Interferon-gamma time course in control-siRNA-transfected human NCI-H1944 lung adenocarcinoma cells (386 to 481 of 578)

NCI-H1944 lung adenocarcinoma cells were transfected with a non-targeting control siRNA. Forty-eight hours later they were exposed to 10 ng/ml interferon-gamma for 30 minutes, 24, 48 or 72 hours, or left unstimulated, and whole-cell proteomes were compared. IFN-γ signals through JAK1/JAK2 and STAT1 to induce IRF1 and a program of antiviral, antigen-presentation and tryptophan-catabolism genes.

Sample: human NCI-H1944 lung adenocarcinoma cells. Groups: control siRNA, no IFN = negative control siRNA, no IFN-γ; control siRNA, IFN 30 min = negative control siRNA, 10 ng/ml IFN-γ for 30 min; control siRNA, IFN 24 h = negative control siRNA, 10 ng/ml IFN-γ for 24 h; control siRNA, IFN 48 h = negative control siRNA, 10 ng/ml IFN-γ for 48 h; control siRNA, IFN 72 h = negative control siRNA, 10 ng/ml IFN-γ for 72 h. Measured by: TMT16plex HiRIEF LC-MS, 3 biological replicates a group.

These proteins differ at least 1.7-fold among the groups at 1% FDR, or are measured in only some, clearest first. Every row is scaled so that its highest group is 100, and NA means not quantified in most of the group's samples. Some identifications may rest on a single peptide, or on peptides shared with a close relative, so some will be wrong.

{"gene name": "LIFR", "control siRNA, no IFN": 57, "control siRNA, IFN 30 min": 59, "control siRNA, IFN 24 h": 59, "control siRNA, IFN 48 h": 51, "control siRNA, IFN 72 h": 100}
{"gene name": "GCNT3", "control siRNA, no IFN": 89, "control siRNA, IFN 30 min": 100, "control siRNA, IFN 24 h": 70, "control siRNA, IFN 48 h": 57, "control siRNA, IFN 72 h": 60}
{"gene name": "TCN2", "control siRNA, no IFN": 100, "control siRNA, IFN 30 min": 95, "control siRNA, IFN 24 h": 73, "control siRNA, IFN 48 h": 56, "control siRNA, IFN 72 h": 60}
{"gene name": "HSPB8", "control siRNA, no IFN": 100, "control siRNA, IFN 30 min": 95, "control siRNA, IFN 24 h": 83, "control siRNA, IFN 48 h": 58, "control siRNA, IFN 72 h": 55}
{"gene name": "HAVCR1", "control siRNA, no IFN": 100, "control siRNA, IFN 30 min": 90, "control siRNA, IFN 24 h": 69, "control siRNA, IFN 48 h": 58, "control siRNA, IFN 72 h": 51}
{"gene name": "GRAMD1B", "control siRNA, no IFN": 50, "control siRNA, IFN 30 min": 49, "control siRNA, IFN 24 h": 59, "control siRNA, IFN 48 h": 90, "control siRNA, IFN 72 h": 100}
{"gene name": "CDC42BPG", "control siRNA, no IFN": 100, "control siRNA, IFN 30 min": 98, "control siRNA, IFN 24 h": 76, "control siRNA, IFN 48 h": 68, "control siRNA, IFN 72 h": 58}
{"gene name": "DTL", "control siRNA, no IFN": 93, "control siRNA, IFN 30 min": 100, "control siRNA, IFN 24 h": 95, "control siRNA, IFN 48 h": 75, "control siRNA, IFN 72 h": 58}
{"gene name": "CCDC138", "control siRNA, no IFN": 90, "control siRNA, IFN 30 min": 94, "control siRNA, IFN 24 h": 100, "control siRNA, IFN 48 h": 71, "control siRNA, IFN 72 h": 54}
{"gene name": "SDS", "control siRNA, no IFN": 55, "control siRNA, IFN 30 min": 55, "control siRNA, IFN 24 h": 91, "control siRNA, IFN 48 h": 100, "control siRNA, IFN 72 h": 73}
{"gene name": "CSF1", "control siRNA, no IFN": 54, "control siRNA, IFN 30 min": 48, "control siRNA, IFN 24 h": 100, "control siRNA, IFN 48 h": 84, "control siRNA, IFN 72 h": 79}
{"gene name": "MCM10", "control siRNA, no IFN": 93, "control siRNA, IFN 30 min": 100, "control siRNA, IFN 24 h": 95, "control siRNA, IFN 48 h": 62, "control siRNA, IFN 72 h": 56}
{"gene name": "TIFA", "control siRNA, no IFN": 82, "control siRNA, IFN 30 min": 81, "control siRNA, IFN 24 h": 100, "control siRNA, IFN 48 h": 71, "control siRNA, IFN 72 h": 54}
{"gene name": "IL32", "control siRNA, no IFN": 54, "control siRNA, IFN 30 min": 51, "control siRNA, IFN 24 h": 100, "control siRNA, IFN 48 h": 78, "control siRNA, IFN 72 h": 74}
{"gene name": "CA9", "control siRNA, no IFN": 69, "control siRNA, IFN 30 min": 42, "control siRNA, IFN 24 h": 63, "control siRNA, IFN 48 h": 100, "control siRNA, IFN 72 h": 60}
{"gene name": "CKS1B", "control siRNA, no IFN": 86, "control siRNA, IFN 30 min": 100, "control siRNA, IFN 24 h": 87, "control siRNA, IFN 48 h": 66, "control siRNA, IFN 72 h": 55}
{"gene name": "TTC12", "control siRNA, no IFN": 100, "control siRNA, IFN 30 min": 92, "control siRNA, IFN 24 h": 86, "control siRNA, IFN 48 h": 69, "control siRNA, IFN 72 h": 58}
{"gene name": "C5orf15", "control siRNA, no IFN": 53, "control siRNA, IFN 30 min": 58, "control siRNA, IFN 24 h": 77, "control siRNA, IFN 48 h": 71, "control siRNA, IFN 72 h": 100}
{"gene name": "SOS2", "control siRNA, no IFN": 58, "control siRNA, IFN 30 min": 54, "control siRNA, IFN 24 h": 56, "control siRNA, IFN 48 h": 75, "control siRNA, IFN 72 h": 100}
{"gene name": "TSC22D1", "control siRNA, no IFN": 46, "control siRNA, IFN 30 min": 48, "control siRNA, IFN 24 h": 41, "control siRNA, IFN 48 h": 55, "control siRNA, IFN 72 h": 100}
{"gene name": "CEBPZOS", "control siRNA, no IFN": 100, "control siRNA, IFN 30 min": 98, "control siRNA, IFN 24 h": 69, "control siRNA, IFN 48 h": 56, "control siRNA, IFN 72 h": 62}
{"gene name": "FAM83D", "control siRNA, no IFN": 99, "control siRNA, IFN 30 min": 100, "control siRNA, IFN 24 h": 79, "control siRNA, IFN 48 h": 75, "control siRNA, IFN 72 h": 56}
{"gene name": "NCOA4", "control siRNA, no IFN": 62, "control siRNA, IFN 30 min": 55, "control siRNA, IFN 24 h": 53, "control siRNA, IFN 48 h": 69, "control siRNA, IFN 72 h": 100}
{"gene name": "NOL4", "control siRNA, no IFN": 92, "control siRNA, IFN 30 min": 100, "control siRNA, IFN 24 h": 74, "control siRNA, IFN 48 h": 55, "control siRNA, IFN 72 h": 50}
{"gene name": "C1orf43", "control siRNA, no IFN": 88, "control siRNA, IFN 30 min": 93, "control siRNA, IFN 24 h": 54, "control siRNA, IFN 48 h": 85, "control siRNA, IFN 72 h": 100}
{"gene name": "AGT", "control siRNA, no IFN": 97, "control siRNA, IFN 30 min": 100, "control siRNA, IFN 24 h": 63, "control siRNA, IFN 48 h": 56, "control siRNA, IFN 72 h": 80}
{"gene name": "GPRIN3", "control siRNA, no IFN": 67, "control siRNA, IFN 30 min": 69, "control siRNA, IFN 24 h": 58, "control siRNA, IFN 48 h": 56, "control siRNA, IFN 72 h": 100}
{"gene name": "LAMB2", "control siRNA, no IFN": 76, "control siRNA, IFN 30 min": 75, "control siRNA, IFN 24 h": 57, "control siRNA, IFN 48 h": 75, "control siRNA, IFN 72 h": 100}
{"gene name": "SIVA1", "control siRNA, no IFN": 100, "control siRNA, IFN 30 min": 91, "control siRNA, IFN 24 h": 62, "control siRNA, IFN 48 h": 55, "control siRNA, IFN 72 h": 63}
{"gene name": "PAQR7", "control siRNA, no IFN": 100, "control siRNA, IFN 30 min": 96, "control siRNA, IFN 24 h": 66, "control siRNA, IFN 48 h": 50, "control siRNA, IFN 72 h": 60}
{"gene name": "TIPIN", "control siRNA, no IFN": 91, "control siRNA, IFN 30 min": 100, "control siRNA, IFN 24 h": 91, "control siRNA, IFN 48 h": 67, "control siRNA, IFN 72 h": 56}
{"gene name": "BTG3", "control siRNA, no IFN": 94, "control siRNA, IFN 30 min": 100, "control siRNA, IFN 24 h": 79, "control siRNA, IFN 48 h": 53, "control siRNA, IFN 72 h": 61}
{"gene name": "FBXL6", "control siRNA, no IFN": 88, "control siRNA, IFN 30 min": 100, "control siRNA, IFN 24 h": 98, "control siRNA, IFN 48 h": 66, "control siRNA, IFN 72 h": 57}
{"gene name": "RAP1GAP", "control siRNA, no IFN": 93, "control siRNA, IFN 30 min": 100, "control siRNA, IFN 24 h": 69, "control siRNA, IFN 48 h": 59, "control siRNA, IFN 72 h": 49}
{"gene name": "MIS18A", "control siRNA, no IFN": 96, "control siRNA, IFN 30 min": 100, "control siRNA, IFN 24 h": 83, "control siRNA, IFN 48 h": 70, "control siRNA, IFN 72 h": 54}
{"gene name": "GPSM2", "control siRNA, no IFN": 100, "control siRNA, IFN 30 min": 93, "control siRNA, IFN 24 h": 66, "control siRNA, IFN 48 h": 69, "control siRNA, IFN 72 h": 52}
{"gene name": "KLHDC7B", "control siRNA, no IFN": 61, "control siRNA, IFN 30 min": 55, "control siRNA, IFN 24 h": 71, "control siRNA, IFN 48 h": 100, "control siRNA, IFN 72 h": 90}
{"gene name": "SGK2", "control siRNA, no IFN": 100, "control siRNA, IFN 30 min": 92, "control siRNA, IFN 24 h": 66, "control siRNA, IFN 48 h": 54, "control siRNA, IFN 72 h": 55}
{"gene name": "TMEM127", "control siRNA, no IFN": 62, "control siRNA, IFN 30 min": 65, "control siRNA, IFN 24 h": 53, "control siRNA, IFN 48 h": 80, "control siRNA, IFN 72 h": 100}
{"gene name": "FXYD2", "control siRNA, no IFN": 100, "control siRNA, IFN 30 min": 91, "control siRNA, IFN 24 h": 70, "control siRNA, IFN 48 h": 51, "control siRNA, IFN 72 h": 49}
{"gene name": "AMIGO2", "control siRNA, no IFN": 60, "control siRNA, IFN 30 min": 67, "control siRNA, IFN 24 h": 46, "control siRNA, IFN 48 h": 53, "control siRNA, IFN 72 h": 100}
{"gene name": "H1-10", "control siRNA, no IFN": 52, "control siRNA, IFN 30 min": 56, "control siRNA, IFN 24 h": 58, "control siRNA, IFN 48 h": 98, "control siRNA, IFN 72 h": 100}
{"gene name": "GINM1", "control siRNA, no IFN": 65, "control siRNA, IFN 30 min": 65, "control siRNA, IFN 24 h": 55, "control siRNA, IFN 48 h": 65, "control siRNA, IFN 72 h": 100}
{"gene name": "TBX15", "control siRNA, no IFN": 59, "control siRNA, IFN 30 min": 56, "control siRNA, IFN 24 h": 61, "control siRNA, IFN 48 h": 100, "control siRNA, IFN 72 h": 94}
{"gene name": "REX1BD", "control siRNA, no IFN": 77, "control siRNA, IFN 30 min": 100, "control siRNA, IFN 24 h": 97, "control siRNA, IFN 48 h": 69, "control siRNA, IFN 72 h": 51}
{"gene name": "FAM133A", "control siRNA, no IFN": 52, "control siRNA, IFN 30 min": 58, "control siRNA, IFN 24 h": 66, "control siRNA, IFN 48 h": 78, "control siRNA, IFN 72 h": 100}
{"gene name": "GSTA4", "control siRNA, no IFN": 93, "control siRNA, IFN 30 min": 100, "control siRNA, IFN 24 h": 78, "control siRNA, IFN 48 h": 66, "control siRNA, IFN 72 h": 54}
{"gene name": "TMC6", "control siRNA, no IFN": 100, "control siRNA, IFN 30 min": 98, "control siRNA, IFN 24 h": 67, "control siRNA, IFN 48 h": 57, "control siRNA, IFN 72 h": 88}
{"gene name": "ZNF124", "control siRNA, no IFN": 99, "control siRNA, IFN 30 min": 100, "control siRNA, IFN 24 h": 85, "control siRNA, IFN 48 h": 51, "control siRNA, IFN 72 h": 57}
{"gene name": "ELOVL5", "control siRNA, no IFN": 96, "control siRNA, IFN 30 min": 100, "control siRNA, IFN 24 h": 91, "control siRNA, IFN 48 h": 67, "control siRNA, IFN 72 h": 57}
{"gene name": "TCEAL4", "control siRNA, no IFN": 57, "control siRNA, IFN 30 min": 64, "control siRNA, IFN 24 h": 55, "control siRNA, IFN 48 h": 59, "control siRNA, IFN 72 h": 100}
{"gene name": "HAL", "control siRNA, no IFN": 66, "control siRNA, IFN 30 min": 56, "control siRNA, IFN 24 h": 73, "control siRNA, IFN 48 h": 91, "control siRNA, IFN 72 h": 100}
{"gene name": "CAMLG", "control siRNA, no IFN": 50, "control siRNA, IFN 30 min": 49, "control siRNA, IFN 24 h": 56, "control siRNA, IFN 48 h": 75, "control siRNA, IFN 72 h": 100}
{"gene name": "ANO3", "control siRNA, no IFN": 100, "control siRNA, IFN 30 min": 88, "control siRNA, IFN 24 h": 70, "control siRNA, IFN 48 h": 53, "control siRNA, IFN 72 h": 57}
{"gene name": "CTNNAL1", "control siRNA, no IFN": 96, "control siRNA, IFN 30 min": 100, "control siRNA, IFN 24 h": 63, "control siRNA, IFN 48 h": 67, "control siRNA, IFN 72 h": 57}
{"gene name": "MERTK", "control siRNA, no IFN": 48, "control siRNA, IFN 30 min": 58, "control siRNA, IFN 24 h": 68, "control siRNA, IFN 48 h": 80, "control siRNA, IFN 72 h": 100}
{"gene name": "NCF2", "control siRNA, no IFN": 92, "control siRNA, IFN 30 min": 100, "control siRNA, IFN 24 h": 58, "control siRNA, IFN 48 h": 65, "control siRNA, IFN 72 h": 52}
{"gene name": "IGFBP3", "control siRNA, no IFN": 99, "control siRNA, IFN 30 min": 100, "control siRNA, IFN 24 h": 51, "control siRNA, IFN 48 h": 63, "control siRNA, IFN 72 h": 74}
{"gene name": "SIDT2", "control siRNA, no IFN": 100, "control siRNA, IFN 30 min": 86, "control siRNA, IFN 24 h": 67, "control siRNA, IFN 48 h": 59, "control siRNA, IFN 72 h": 58}
{"gene name": "ORM2", "control siRNA, no IFN": 61, "control siRNA, IFN 30 min": 58, "control siRNA, IFN 24 h": 49, "control siRNA, IFN 48 h": 100, "control siRNA, IFN 72 h": 100}
{"gene name": "CKAP2L", "control siRNA, no IFN": 100, "control siRNA, IFN 30 min": 97, "control siRNA, IFN 24 h": 81, "control siRNA, IFN 48 h": 73, "control siRNA, IFN 72 h": 56}
{"gene name": "CEACAM1", "control siRNA, no IFN": 53, "control siRNA, IFN 30 min": 53, "control siRNA, IFN 24 h": 87, "control siRNA, IFN 48 h": 84, "control siRNA, IFN 72 h": 100}
{"gene name": "GABARAPL1", "control siRNA, no IFN": 47, "control siRNA, IFN 30 min": 53, "control siRNA, IFN 24 h": 78, "control siRNA, IFN 48 h": 86, "control siRNA, IFN 72 h": 100}
{"gene name": "CDKN1A", "control siRNA, no IFN": 100, "control siRNA, IFN 30 min": 95, "control siRNA, IFN 24 h": 56, "control siRNA, IFN 48 h": 59, "control siRNA, IFN 72 h": 100}
{"gene name": "RNF149", "control siRNA, no IFN": 60, "control siRNA, IFN 30 min": 55, "control siRNA, IFN 24 h": 72, "control siRNA, IFN 48 h": 79, "control siRNA, IFN 72 h": 100}
{"gene name": "ATF6", "control siRNA, no IFN": 66, "control siRNA, IFN 30 min": 65, "control siRNA, IFN 24 h": 52, "control siRNA, IFN 48 h": 100, "control siRNA, IFN 72 h": 74}
{"gene name": "ARL4C", "control siRNA, no IFN": 100, "control siRNA, IFN 30 min": 92, "control siRNA, IFN 24 h": 70, "control siRNA, IFN 48 h": 57, "control siRNA, IFN 72 h": 70}
{"gene name": "ZFAND2A", "control siRNA, no IFN": 56, "control siRNA, IFN 30 min": 57, "control siRNA, IFN 24 h": 67, "control siRNA, IFN 48 h": 100, "control siRNA, IFN 72 h": 60}
{"gene name": "TC2N", "control siRNA, no IFN": 100, "control siRNA, IFN 30 min": 83, "control siRNA, IFN 24 h": 56, "control siRNA, IFN 48 h": 53, "control siRNA, IFN 72 h": 61}
{"gene name": "CHI3L2", "control siRNA, no IFN": 100, "control siRNA, IFN 30 min": 88, "control siRNA, IFN 24 h": 66, "control siRNA, IFN 48 h": 54, "control siRNA, IFN 72 h": 56}
{"gene name": "TTLL4", "control siRNA, no IFN": 94, "control siRNA, IFN 30 min": 100, "control siRNA, IFN 24 h": 63, "control siRNA, IFN 48 h": 51, "control siRNA, IFN 72 h": 56}
{"gene name": "PPM1E", "control siRNA, no IFN": 55, "control siRNA, IFN 30 min": 59, "control siRNA, IFN 24 h": 59, "control siRNA, IFN 48 h": 71, "control siRNA, IFN 72 h": 100}
{"gene name": "CC2D2A", "control siRNA, no IFN": 98, "control siRNA, IFN 30 min": 100, "control siRNA, IFN 24 h": 66, "control siRNA, IFN 48 h": 51, "control siRNA, IFN 72 h": 57}
{"gene name": "CCN1", "control siRNA, no IFN": 86, "control siRNA, IFN 30 min": 100, "control siRNA, IFN 24 h": 56, "control siRNA, IFN 48 h": 52, "control siRNA, IFN 72 h": 52}
{"gene name": "FA2H", "control siRNA, no IFN": 100, "control siRNA, IFN 30 min": 94, "control siRNA, IFN 24 h": 82, "control siRNA, IFN 48 h": 69, "control siRNA, IFN 72 h": 57}
{"gene name": "INAVA", "control siRNA, no IFN": 100, "control siRNA, IFN 30 min": 100, "control siRNA, IFN 24 h": 60, "control siRNA, IFN 48 h": 56, "control siRNA, IFN 72 h": 60}
{"gene name": "SUSD2", "control siRNA, no IFN": 59, "control siRNA, IFN 30 min": 56, "control siRNA, IFN 24 h": 66, "control siRNA, IFN 48 h": 78, "control siRNA, IFN 72 h": 100}
{"gene name": "C12orf75", "control siRNA, no IFN": 96, "control siRNA, IFN 30 min": 100, "control siRNA, IFN 24 h": 87, "control siRNA, IFN 48 h": 66, "control siRNA, IFN 72 h": 57}
{"gene name": "AOX1", "control siRNA, no IFN": 100, "control siRNA, IFN 30 min": 97, "control siRNA, IFN 24 h": 55, "control siRNA, IFN 48 h": 61, "control siRNA, IFN 72 h": 54}
{"gene name": "ANGPTL1", "control siRNA, no IFN": 44, "control siRNA, IFN 30 min": 45, "control siRNA, IFN 24 h": 76, "control siRNA, IFN 48 h": 89, "control siRNA, IFN 72 h": 100}
{"gene name": "MEGF8", "control siRNA, no IFN": 72, "control siRNA, IFN 30 min": 65, "control siRNA, IFN 24 h": 56, "control siRNA, IFN 48 h": 69, "control siRNA, IFN 72 h": 100}
{"gene name": "FAS", "control siRNA, no IFN": 55, "control siRNA, IFN 30 min": 59, "control siRNA, IFN 24 h": 88, "control siRNA, IFN 48 h": 87, "control siRNA, IFN 72 h": 100}
{"gene name": "TNFAIP8L1", "control siRNA, no IFN": 100, "control siRNA, IFN 30 min": 99, "control siRNA, IFN 24 h": 70, "control siRNA, IFN 48 h": 70, "control siRNA, IFN 72 h": 53}
{"gene name": "MITD1", "control siRNA, no IFN": 50, "control siRNA, IFN 30 min": 52, "control siRNA, IFN 24 h": 87, "control siRNA, IFN 48 h": 98, "control siRNA, IFN 72 h": 100}
{"gene name": "FMN2", "control siRNA, no IFN": 100, "control siRNA, IFN 30 min": 83, "control siRNA, IFN 24 h": 94, "control siRNA, IFN 48 h": 55, "control siRNA, IFN 72 h": 64}
{"gene name": "NR1H4", "control siRNA, no IFN": 98, "control siRNA, IFN 30 min": 100, "control siRNA, IFN 24 h": 88, "control siRNA, IFN 48 h": 57, "control siRNA, IFN 72 h": 72}
{"gene name": "TNRC6A", "control siRNA, no IFN": 96, "control siRNA, IFN 30 min": 100, "control siRNA, IFN 24 h": 89, "control siRNA, IFN 48 h": 62, "control siRNA, IFN 72 h": 55}
{"gene name": "NPC1L1", "control siRNA, no IFN": 53, "control siRNA, IFN 30 min": 54, "control siRNA, IFN 24 h": 49, "control siRNA, IFN 48 h": 71, "control siRNA, IFN 72 h": 100}
{"gene name": "CD82", "control siRNA, no IFN": 56, "control siRNA, IFN 30 min": 60, "control siRNA, IFN 24 h": 54, "control siRNA, IFN 48 h": 69, "control siRNA, IFN 72 h": 100}
{"gene name": "HOXC10", "control siRNA, no IFN": 100, "control siRNA, IFN 30 min": 91, "control siRNA, IFN 24 h": 73, "control siRNA, IFN 48 h": 57, "control siRNA, IFN 72 h": 48}
{"gene name": "FOXQ1", "control siRNA, no IFN": 62, "control siRNA, IFN 30 min": 66, "control siRNA, IFN 24 h": 53, "control siRNA, IFN 48 h": 95, "control siRNA, IFN 72 h": 100}
{"gene name": "GALNT13", "control siRNA, no IFN": 100, "control siRNA, IFN 30 min": 82, "control siRNA, IFN 24 h": 79, "control siRNA, IFN 48 h": 56, "control siRNA, IFN 72 h": 37}
{"gene name": "PHLDA2", "control siRNA, no IFN": 89, "control siRNA, IFN 30 min": 100, "control siRNA, IFN 24 h": 71, "control siRNA, IFN 48 h": 56, "control siRNA, IFN 72 h": 61}
{"gene name": "CDKN1B", "control siRNA, no IFN": 68, "control siRNA, IFN 30 min": 56, "control siRNA, IFN 24 h": 46, "control siRNA, IFN 48 h": 67, "control siRNA, IFN 72 h": 100}
{"gene name": "CMIP", "control siRNA, no IFN": 93, "control siRNA, IFN 30 min": 100, "control siRNA, IFN 24 h": 73, "control siRNA, IFN 48 h": 58, "control siRNA, IFN 72 h": 71}
{"gene name": "AGFG2", "control siRNA, no IFN": 89, "control siRNA, IFN 30 min": 100, "control siRNA, IFN 24 h": 74, "control siRNA, IFN 48 h": 64, "control siRNA, IFN 72 h": 53}